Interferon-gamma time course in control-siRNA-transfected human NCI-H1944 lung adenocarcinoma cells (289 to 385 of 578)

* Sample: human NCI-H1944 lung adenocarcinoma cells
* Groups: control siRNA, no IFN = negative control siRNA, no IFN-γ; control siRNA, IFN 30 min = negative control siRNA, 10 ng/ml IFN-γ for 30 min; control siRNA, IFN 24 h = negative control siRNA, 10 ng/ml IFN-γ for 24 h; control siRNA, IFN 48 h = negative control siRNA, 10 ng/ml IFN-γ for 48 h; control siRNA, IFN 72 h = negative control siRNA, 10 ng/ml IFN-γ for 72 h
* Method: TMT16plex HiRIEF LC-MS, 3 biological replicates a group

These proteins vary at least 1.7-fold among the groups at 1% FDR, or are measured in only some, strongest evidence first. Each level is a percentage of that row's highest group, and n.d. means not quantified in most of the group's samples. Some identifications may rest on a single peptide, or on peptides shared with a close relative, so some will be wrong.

* BBLN, Bublin coiled-coil protein  control siRNA, no IFN = 91, control siRNA, IFN 30 min = 100, control siRNA, IFN 24 h = 61, control siRNA, IFN 48 h = 45, control siRNA, IFN 72 h = 67
* RUNX1, Runt-related transcription factor 1  control siRNA, no IFN = 100, control siRNA, IFN 30 min = 81, control siRNA, IFN 24 h = 79, control siRNA, IFN 48 h = 63, control siRNA, IFN 72 h = 36
* PRSS23, Serine protease 23  control siRNA, no IFN = 83, control siRNA, IFN 30 min = 100, control siRNA, IFN 24 h = 56, control siRNA, IFN 48 h = 46, control siRNA, IFN 72 h = 50
* SLC51B, Organic solute transporter subunit beta  control siRNA, no IFN = 67, control siRNA, IFN 30 min = 71, control siRNA, IFN 24 h = 51, control siRNA, IFN 48 h = 100, control siRNA, IFN 72 h = 90
* DIAPH1, Protein diaphanous homolog 1  control siRNA, no IFN = 94, control siRNA, IFN 30 min = 95, control siRNA, IFN 24 h = 100, control siRNA, IFN 48 h = 84, control siRNA, IFN 72 h = 56
* EEF2K, Eukaryotic elongation factor 2 kinase  control siRNA, no IFN = 100, control siRNA, IFN 30 min = 96, control siRNA, IFN 24 h = 81, control siRNA, IFN 48 h = 63, control siRNA, IFN 72 h = 49
* PLOD2, Procollagen-lysine,2-oxoglutarate 5-dioxygenase 2  control siRNA, no IFN = 90, control siRNA, IFN 30 min = 75, control siRNA, IFN 24 h = 100, control siRNA, IFN 48 h = 61, control siRNA, IFN 72 h = 48
* SELENOP, Selenoprotein P  control siRNA, no IFN = 45, control siRNA, IFN 30 min = 100, control siRNA, IFN 24 h = 35, control siRNA, IFN 48 h = 32, control siRNA, IFN 72 h = 30
* OPTN, Optineurin  control siRNA, no IFN = 59, control siRNA, IFN 30 min = 57, control siRNA, IFN 24 h = 95, control siRNA, IFN 48 h = 100, control siRNA, IFN 72 h = 87
* CCDC168, Leucine-rich repeat transmembrane protein CCDC168  control siRNA, no IFN = 57, control siRNA, IFN 30 min = 46, control siRNA, IFN 24 h = 30, control siRNA, IFN 48 h = 62, control siRNA, IFN 72 h = 100
* SLC16A4, Monocarboxylate transporter 5  control siRNA, no IFN = 60, control siRNA, IFN 30 min = 60, control siRNA, IFN 24 h = 44, control siRNA, IFN 48 h = 72, control siRNA, IFN 72 h = 100
* MYO10, Unconventional myosin-X  control siRNA, no IFN = 94, control siRNA, IFN 30 min = 100, control siRNA, IFN 24 h = 75, control siRNA, IFN 48 h = 56, control siRNA, IFN 72 h = 59
* TNC, Tenascin  control siRNA, no IFN = 53, control siRNA, IFN 30 min = 55, control siRNA, IFN 24 h = 68, control siRNA, IFN 48 h = 80, control siRNA, IFN 72 h = 100
* VSIR, V-type immunoglobulin domain-containing suppressor of T-cell activation  control siRNA, no IFN = 64, control siRNA, IFN 30 min = 63, control siRNA, IFN 24 h = 49, control siRNA, IFN 48 h = 77, control siRNA, IFN 72 h = 100
* ARHGEF26, Rho guanine nucleotide exchange factor 26  control siRNA, no IFN = 100, control siRNA, IFN 30 min = 90, control siRNA, IFN 24 h = 80, control siRNA, IFN 48 h = 61, control siRNA, IFN 72 h = 43
* ETNK1, Ethanolamine kinase 1  control siRNA, no IFN = 94, control siRNA, IFN 30 min = 100, control siRNA, IFN 24 h = 68, control siRNA, IFN 48 h = 55, control siRNA, IFN 72 h = 61
* DUSP16, Dual specificity protein phosphatase 16  control siRNA, no IFN = 100, control siRNA, IFN 30 min = 96, control siRNA, IFN 24 h = 70, control siRNA, IFN 48 h = 49, control siRNA, IFN 72 h = 55
* CHAF1B, Chromatin assembly factor 1 subunit B  control siRNA, no IFN = 95, control siRNA, IFN 30 min = 100, control siRNA, IFN 24 h = 99, control siRNA, IFN 48 h = 73, control siRNA, IFN 72 h = 55
* DCBLD2, Discoidin, CUB and LCCL domain-containing protein 2  control siRNA, no IFN = 100, control siRNA, IFN 30 min = 99, control siRNA, IFN 24 h = 79, control siRNA, IFN 48 h = 60, control siRNA, IFN 72 h = 56
* XRN1, 5'-3' exoribonuclease 1  control siRNA, no IFN = 58, control siRNA, IFN 30 min = 60, control siRNA, IFN 24 h = 100, control siRNA, IFN 48 h = 87, control siRNA, IFN 72 h = 80
* MLPH, Melanophilin  control siRNA, no IFN = 100, control siRNA, IFN 30 min = 100, control siRNA, IFN 24 h = 70, control siRNA, IFN 48 h = 57, control siRNA, IFN 72 h = 48
* C4orf3, chromosome 4 open reading frame 3  control siRNA, no IFN = 94, control siRNA, IFN 30 min = 100, control siRNA, IFN 24 h = 80, control siRNA, IFN 48 h = 53, control siRNA, IFN 72 h = 66
* P4HA2, Prolyl 4-hydroxylase subunit alpha-2  control siRNA, no IFN = 98, control siRNA, IFN 30 min = 89, control siRNA, IFN 24 h = 100, control siRNA, IFN 48 h = 57, control siRNA, IFN 72 h = 58
* PSRC1, Proline/serine-rich coiled-coil protein 1  control siRNA, no IFN = 85, control siRNA, IFN 30 min = 100, control siRNA, IFN 24 h = 63, control siRNA, IFN 48 h = 58, control siRNA, IFN 72 h = 40
* NUFIP1, FMR1-interacting protein NUFIP1  control siRNA, no IFN = 94, control siRNA, IFN 30 min = 98, control siRNA, IFN 24 h = 100, control siRNA, IFN 48 h = 58, control siRNA, IFN 72 h = 56
* CD55, Complement decay-accelerating factor  control siRNA, no IFN = 56, control siRNA, IFN 30 min = 47, control siRNA, IFN 24 h = 63, control siRNA, IFN 48 h = 81, control siRNA, IFN 72 h = 100
* ACY3, N-acyl-aromatic-L-amino acid amidohydrolase (carboxylate-forming)  control siRNA, no IFN = 55, control siRNA, IFN 30 min = 58, control siRNA, IFN 24 h = 87, control siRNA, IFN 48 h = 100, control siRNA, IFN 72 h = 96
* ALKBH7, Alpha-ketoglutarate-dependent dioxygenase alkB homolog 7, mitochondrial  control siRNA, no IFN = 100, control siRNA, IFN 30 min = 89, control siRNA, IFN 24 h = 56, control siRNA, IFN 48 h = 40, control siRNA, IFN 72 h = 61
* HYAL1, Hyaluronidase-1  control siRNA, no IFN = 96, control siRNA, IFN 30 min = 100, control siRNA, IFN 24 h = 65, control siRNA, IFN 48 h = 49, control siRNA, IFN 72 h = 55
* CLGN, Calmegin  control siRNA, no IFN = 58, control siRNA, IFN 30 min = 58, control siRNA, IFN 24 h = 55, control siRNA, IFN 48 h = 73, control siRNA, IFN 72 h = 100
* FOXP4, Forkhead box protein P4  control siRNA, no IFN = 100, control siRNA, IFN 30 min = 95, control siRNA, IFN 24 h = 84, control siRNA, IFN 48 h = 55, control siRNA, IFN 72 h = 60
* NDFIP1, NEDD4 family-interacting protein 1  control siRNA, no IFN = 57, control siRNA, IFN 30 min = 59, control siRNA, IFN 24 h = 54, control siRNA, IFN 48 h = 73, control siRNA, IFN 72 h = 100
* GABARAPL2, Gamma-aminobutyric acid receptor-associated protein-like 2  control siRNA, no IFN = 60, control siRNA, IFN 30 min = 60, control siRNA, IFN 24 h = 56, control siRNA, IFN 48 h = 63, control siRNA, IFN 72 h = 100
* PHF19, PHD finger protein 19  control siRNA, no IFN = 100, control siRNA, IFN 30 min = 100, control siRNA, IFN 24 h = 90, control siRNA, IFN 48 h = 60, control siRNA, IFN 72 h = 52
* MX1, Interferon-induced GTP-binding protein Mx1  control siRNA, no IFN = 56, control siRNA, IFN 30 min = 63, control siRNA, IFN 24 h = 94, control siRNA, IFN 48 h = 98, control siRNA, IFN 72 h = 100
* RNF130, E3 ubiquitin-protein ligase RNF130  control siRNA, no IFN = 67, control siRNA, IFN 30 min = 64, control siRNA, IFN 24 h = 52, control siRNA, IFN 48 h = 70, control siRNA, IFN 72 h = 100
* ORC6, Origin recognition complex subunit 6  control siRNA, no IFN = 100, control siRNA, IFN 30 min = 100, control siRNA, IFN 24 h = 78, control siRNA, IFN 48 h = 70, control siRNA, IFN 72 h = 50
* SYNC, Syncoilin  control siRNA, no IFN = 47, control siRNA, IFN 30 min = 52, control siRNA, IFN 24 h = 62, control siRNA, IFN 48 h = 87, control siRNA, IFN 72 h = 100
* IFI35, Interferon-induced 35 kDa protein  control siRNA, no IFN = 56, control siRNA, IFN 30 min = 54, control siRNA, IFN 24 h = 76, control siRNA, IFN 48 h = 91, control siRNA, IFN 72 h = 100
* HELB, DNA helicase B  control siRNA, no IFN = 59, control siRNA, IFN 30 min = 53, control siRNA, IFN 24 h = 100, control siRNA, IFN 48 h = 84, control siRNA, IFN 72 h = 70
* KIF22, Kinesin-like protein KIF22  control siRNA, no IFN = 95, control siRNA, IFN 30 min = 100, control siRNA, IFN 24 h = 85, control siRNA, IFN 48 h = 85, control siRNA, IFN 72 h = 54
* NAV1, Neuron navigator 1  control siRNA, no IFN = 99, control siRNA, IFN 30 min = 100, control siRNA, IFN 24 h = 82, control siRNA, IFN 48 h = 65, control siRNA, IFN 72 h = 49
* ISG15, Ubiquitin-like protein ISG15  control siRNA, no IFN = 53, control siRNA, IFN 30 min = 57, control siRNA, IFN 24 h = 70, control siRNA, IFN 48 h = 87, control siRNA, IFN 72 h = 100
* DNA2, DNA replication ATP-dependent helicase/nuclease DNA2  control siRNA, no IFN = 99, control siRNA, IFN 30 min = 100, control siRNA, IFN 24 h = 95, control siRNA, IFN 48 h = 68, control siRNA, IFN 72 h = 52
* MAFK, Transcription factor MafK  control siRNA, no IFN = 56, control siRNA, IFN 30 min = 61, control siRNA, IFN 24 h = 64, control siRNA, IFN 48 h = 83, control siRNA, IFN 72 h = 100
* FBXL20, F-box/LRR-repeat protein 20  control siRNA, no IFN = 56, control siRNA, IFN 30 min = 51, control siRNA, IFN 24 h = 52, control siRNA, IFN 48 h = 69, control siRNA, IFN 72 h = 100
* TRIM16, Tripartite motif-containing protein 16  control siRNA, no IFN = 100, control siRNA, IFN 30 min = 98, control siRNA, IFN 24 h = 81, control siRNA, IFN 48 h = 70, control siRNA, IFN 72 h = 52
* RIGI, Antiviral innate immune response receptor RIG-I  control siRNA, no IFN = 55, control siRNA, IFN 30 min = 56, control siRNA, IFN 24 h = 92, control siRNA, IFN 48 h = 100, control siRNA, IFN 72 h = 100
* USP37, Ubiquitin carboxyl-terminal hydrolase 37  control siRNA, no IFN = 92, control siRNA, IFN 30 min = 100, control siRNA, IFN 24 h = 81, control siRNA, IFN 48 h = 63, control siRNA, IFN 72 h = 54
* CCNB2, G2/mitotic-specific cyclin-B2  control siRNA, no IFN = 95, control siRNA, IFN 30 min = 100, control siRNA, IFN 24 h = 72, control siRNA, IFN 48 h = 84, control siRNA, IFN 72 h = 53
* GAL3ST1, Galactosylceramide sulfotransferase  control siRNA, no IFN = 100, control siRNA, IFN 30 min = 91, control siRNA, IFN 24 h = 62, control siRNA, IFN 48 h = 44, control siRNA, IFN 72 h = 52
* TTLL6, Tubulin polyglutamylase TTLL6  control siRNA, no IFN = 49, control siRNA, IFN 30 min = 40, control siRNA, IFN 24 h = 79, control siRNA, IFN 48 h = 83, control siRNA, IFN 72 h = 100
* CASP7, Caspase-7  control siRNA, no IFN = 57, control siRNA, IFN 30 min = 57, control siRNA, IFN 24 h = 94, control siRNA, IFN 48 h = 100, control siRNA, IFN 72 h = 91
* SPTLC3, Serine palmitoyltransferase 3  control siRNA, no IFN = 99, control siRNA, IFN 30 min = 100, control siRNA, IFN 24 h = 94, control siRNA, IFN 48 h = 78, control siRNA, IFN 72 h = 55
* CYLD, Ubiquitin carboxyl-terminal hydrolase CYLD  control siRNA, no IFN = 58, control siRNA, IFN 30 min = 56, control siRNA, IFN 24 h = 100, control siRNA, IFN 48 h = 86, control siRNA, IFN 72 h = 69
* NPDC1, Neural proliferation differentiation and control protein 1  control siRNA, no IFN = 98, control siRNA, IFN 30 min = 100, control siRNA, IFN 24 h = 51, control siRNA, IFN 48 h = 47, control siRNA, IFN 72 h = 53
* INCENP, Inner centromere protein  control siRNA, no IFN = 99, control siRNA, IFN 30 min = 100, control siRNA, IFN 24 h = 84, control siRNA, IFN 48 h = 73, control siRNA, IFN 72 h = 54
* FBXO44, F-box only protein 44  control siRNA, no IFN = 100, control siRNA, IFN 30 min = 98, control siRNA, IFN 24 h = 86, control siRNA, IFN 48 h = 61, control siRNA, IFN 72 h = 55
* C5AR1, C5a anaphylatoxin chemotactic receptor 1  control siRNA, no IFN = 53, control siRNA, IFN 30 min = 59, control siRNA, IFN 24 h = 53, control siRNA, IFN 48 h = 70, control siRNA, IFN 72 h = 100
* SMIM26, Small integral membrane protein 26  control siRNA, no IFN = 98, control siRNA, IFN 30 min = 100, control siRNA, IFN 24 h = 64, control siRNA, IFN 48 h = 54, control siRNA, IFN 72 h = 67
* DPP4, Dipeptidyl peptidase 4  control siRNA, no IFN = 59, control siRNA, IFN 30 min = 48, control siRNA, IFN 24 h = 81, control siRNA, IFN 48 h = 100, control siRNA, IFN 72 h = 82
* HYLS1, Centriolar and ciliogenesis-associated protein HYLS1  control siRNA, no IFN = 100, control siRNA, IFN 30 min = 98, control siRNA, IFN 24 h = 57, control siRNA, IFN 48 h = 58, control siRNA, IFN 72 h = 54
* FGL1, Fibrinogen-like protein 1  control siRNA, no IFN = 100, control siRNA, IFN 30 min = 92, control siRNA, IFN 24 h = 61, control siRNA, IFN 48 h = 51, control siRNA, IFN 72 h = 72
* SLC31A1, High affinity copper uptake protein 1  control siRNA, no IFN = 60, control siRNA, IFN 30 min = 56, control siRNA, IFN 24 h = 55, control siRNA, IFN 48 h = 74, control siRNA, IFN 72 h = 100
* AP1G2, AP-1 complex subunit gamma-like 2  control siRNA, no IFN = 96, control siRNA, IFN 30 min = 100, control siRNA, IFN 24 h = 91, control siRNA, IFN 48 h = 58, control siRNA, IFN 72 h = 55
* CKS2, Cyclin-dependent kinases regulatory subunit 2  control siRNA, no IFN = 86, control siRNA, IFN 30 min = 100, control siRNA, IFN 24 h = 62, control siRNA, IFN 48 h = 44, control siRNA, IFN 72 h = 41
* TIMP2, Metalloproteinase inhibitor 2  control siRNA, no IFN = 83, control siRNA, IFN 30 min = 83, control siRNA, IFN 24 h = 51, control siRNA, IFN 48 h = 64, control siRNA, IFN 72 h = 100
* PRNP, prion protein  control siRNA, no IFN = 37, control siRNA, IFN 30 min = 44, control siRNA, IFN 24 h = 45, control siRNA, IFN 48 h = 71, control siRNA, IFN 72 h = 100
* ST6GAL1, Beta-galactoside alpha-2,6-sialyltransferase 1  control siRNA, no IFN = 100, control siRNA, IFN 30 min = 98, control siRNA, IFN 24 h = 70, control siRNA, IFN 48 h = 60, control siRNA, IFN 72 h = 48
* MTBP, Mdm2-binding protein  control siRNA, no IFN = 95, control siRNA, IFN 30 min = 100, control siRNA, IFN 24 h = 90, control siRNA, IFN 48 h = 71, control siRNA, IFN 72 h = 54
* STXBP4, Syntaxin-binding protein 4  control siRNA, no IFN = 98, control siRNA, IFN 30 min = 100, control siRNA, IFN 24 h = 75, control siRNA, IFN 48 h = 56, control siRNA, IFN 72 h = 60
* GDF15, Growth/differentiation factor 15  control siRNA, no IFN = 71, control siRNA, IFN 30 min = 84, control siRNA, IFN 24 h = 49, control siRNA, IFN 48 h = 54, control siRNA, IFN 72 h = 100
* BHLHE40, Class E basic helix-loop-helix protein 40  control siRNA, no IFN = 100, control siRNA, IFN 30 min = 95, control siRNA, IFN 24 h = 54, control siRNA, IFN 48 h = 72, control siRNA, IFN 72 h = 76
* NUAK1, NUAK family SNF1-like kinase 1  control siRNA, no IFN = 46, control siRNA, IFN 30 min = 54, control siRNA, IFN 24 h = 59, control siRNA, IFN 48 h = 78, control siRNA, IFN 72 h = 100
* KIF4A, Chromosome-associated kinesin KIF4A  control siRNA, no IFN = 92, control siRNA, IFN 30 min = 96, control siRNA, IFN 24 h = 100, control siRNA, IFN 48 h = 75, control siRNA, IFN 72 h = 56
* RAB3IL1, Guanine nucleotide exchange factor for Rab-3A  control siRNA, no IFN = 37, control siRNA, IFN 30 min = 38, control siRNA, IFN 24 h = 42, control siRNA, IFN 48 h = 65, control siRNA, IFN 72 h = 100
* C2, Complement C2  control siRNA, no IFN = n.d., control siRNA, IFN 30 min = 41, control siRNA, IFN 24 h = 100, control siRNA, IFN 48 h = 90, control siRNA, IFN 72 h = 76
* ZHX1, Zinc fingers and homeoboxes protein 1  control siRNA, no IFN = 97, control siRNA, IFN 30 min = 100, control siRNA, IFN 24 h = 89, control siRNA, IFN 48 h = 59, control siRNA, IFN 72 h = 53
* RBP1, Retinol-binding protein 1  control siRNA, no IFN = 56, control siRNA, IFN 30 min = 55, control siRNA, IFN 24 h = 100, control siRNA, IFN 48 h = 97, control siRNA, IFN 72 h = 89
* RHOA, Transforming protein RhoA  control siRNA, no IFN = 100, control siRNA, IFN 30 min = 56, control siRNA, IFN 24 h = 45, control siRNA, IFN 48 h = 34, control siRNA, IFN 72 h = 24
* BIRC5, Baculoviral IAP repeat-containing protein 5  control siRNA, no IFN = 84, control siRNA, IFN 30 min = 100, control siRNA, IFN 24 h = 72, control siRNA, IFN 48 h = 64, control siRNA, IFN 72 h = 52
* ALAS1, 5-aminolevulinate synthase, non-specific, mitochondrial  control siRNA, no IFN = 100, control siRNA, IFN 30 min = 93, control siRNA, IFN 24 h = 71, control siRNA, IFN 48 h = 54, control siRNA, IFN 72 h = 60
* HK2, Hexokinase-2  control siRNA, no IFN = 62, control siRNA, IFN 30 min = 55, control siRNA, IFN 24 h = 90, control siRNA, IFN 48 h = 100, control siRNA, IFN 72 h = 86
* TLE1, Transducin-like enhancer protein 1  control siRNA, no IFN = 100, control siRNA, IFN 30 min = 89, control siRNA, IFN 24 h = 83, control siRNA, IFN 48 h = 51, control siRNA, IFN 72 h = 44
* MTFR2, Mitochondrial fission regulator 2  control siRNA, no IFN = 96, control siRNA, IFN 30 min = 100, control siRNA, IFN 24 h = 91, control siRNA, IFN 48 h = 65, control siRNA, IFN 72 h = 54
* RFFL, E3 ubiquitin-protein ligase rififylin  control siRNA, no IFN = 100, control siRNA, IFN 30 min = 62, control siRNA, IFN 24 h = 40, control siRNA, IFN 48 h = 31, control siRNA, IFN 72 h = 26
* TACC3, Transforming acidic coiled-coil-containing protein 3  control siRNA, no IFN = 100, control siRNA, IFN 30 min = 100, control siRNA, IFN 24 h = 96, control siRNA, IFN 48 h = 85, control siRNA, IFN 72 h = 57
* SOWAHC, Ankyrin repeat domain-containing protein SOWAHC  control siRNA, no IFN = 99, control siRNA, IFN 30 min = 100, control siRNA, IFN 24 h = 87, control siRNA, IFN 48 h = 77, control siRNA, IFN 72 h = 49
* MRFAP1L1, MORF4 family-associated protein 1-like 1  control siRNA, no IFN = 98, control siRNA, IFN 30 min = 90, control siRNA, IFN 24 h = 49, control siRNA, IFN 48 h = 81, control siRNA, IFN 72 h = 100
* IL6R, Interleukin-6 receptor subunit alpha  control siRNA, no IFN = 89, control siRNA, IFN 30 min = 81, control siRNA, IFN 24 h = 52, control siRNA, IFN 48 h = 87, control siRNA, IFN 72 h = 100
* ZFAND5, AN1-type zinc finger protein 5  control siRNA, no IFN = 100, control siRNA, IFN 30 min = 57, control siRNA, IFN 24 h = 28, control siRNA, IFN 48 h = 24, control siRNA, IFN 72 h = 28
* PKMYT1, Membrane-associated tyrosine- and threonine-specific cdc2-inhibitory kinase  control siRNA, no IFN = 93, control siRNA, IFN 30 min = 100, control siRNA, IFN 24 h = 100, control siRNA, IFN 48 h = 74, control siRNA, IFN 72 h = 57
* ANTKMT, Adenine nucleotide translocase lysine N-methyltransferase  control siRNA, no IFN = 95, control siRNA, IFN 30 min = 100, control siRNA, IFN 24 h = 81, control siRNA, IFN 48 h = 48, control siRNA, IFN 72 h = 55
* RNF167, E3 ubiquitin-protein ligase RNF167  control siRNA, no IFN = 85, control siRNA, IFN 30 min = 82, control siRNA, IFN 24 h = 50, control siRNA, IFN 48 h = 66, control siRNA, IFN 72 h = 100
* SLC20A1, Sodium-dependent phosphate transporter 1  control siRNA, no IFN = 67, control siRNA, IFN 30 min = 65, control siRNA, IFN 24 h = 56, control siRNA, IFN 48 h = 80, control siRNA, IFN 72 h = 100
* MDM2, E3 ubiquitin-protein ligase Mdm2  control siRNA, no IFN = 53, control siRNA, IFN 30 min = 54, control siRNA, IFN 24 h = 61, control siRNA, IFN 48 h = 85, control siRNA, IFN 72 h = 100
* PLSCR1, Phospholipid scramblase 1  control siRNA, no IFN = 42, control siRNA, IFN 30 min = 42, control siRNA, IFN 24 h = 42, control siRNA, IFN 48 h = 69, control siRNA, IFN 72 h = 100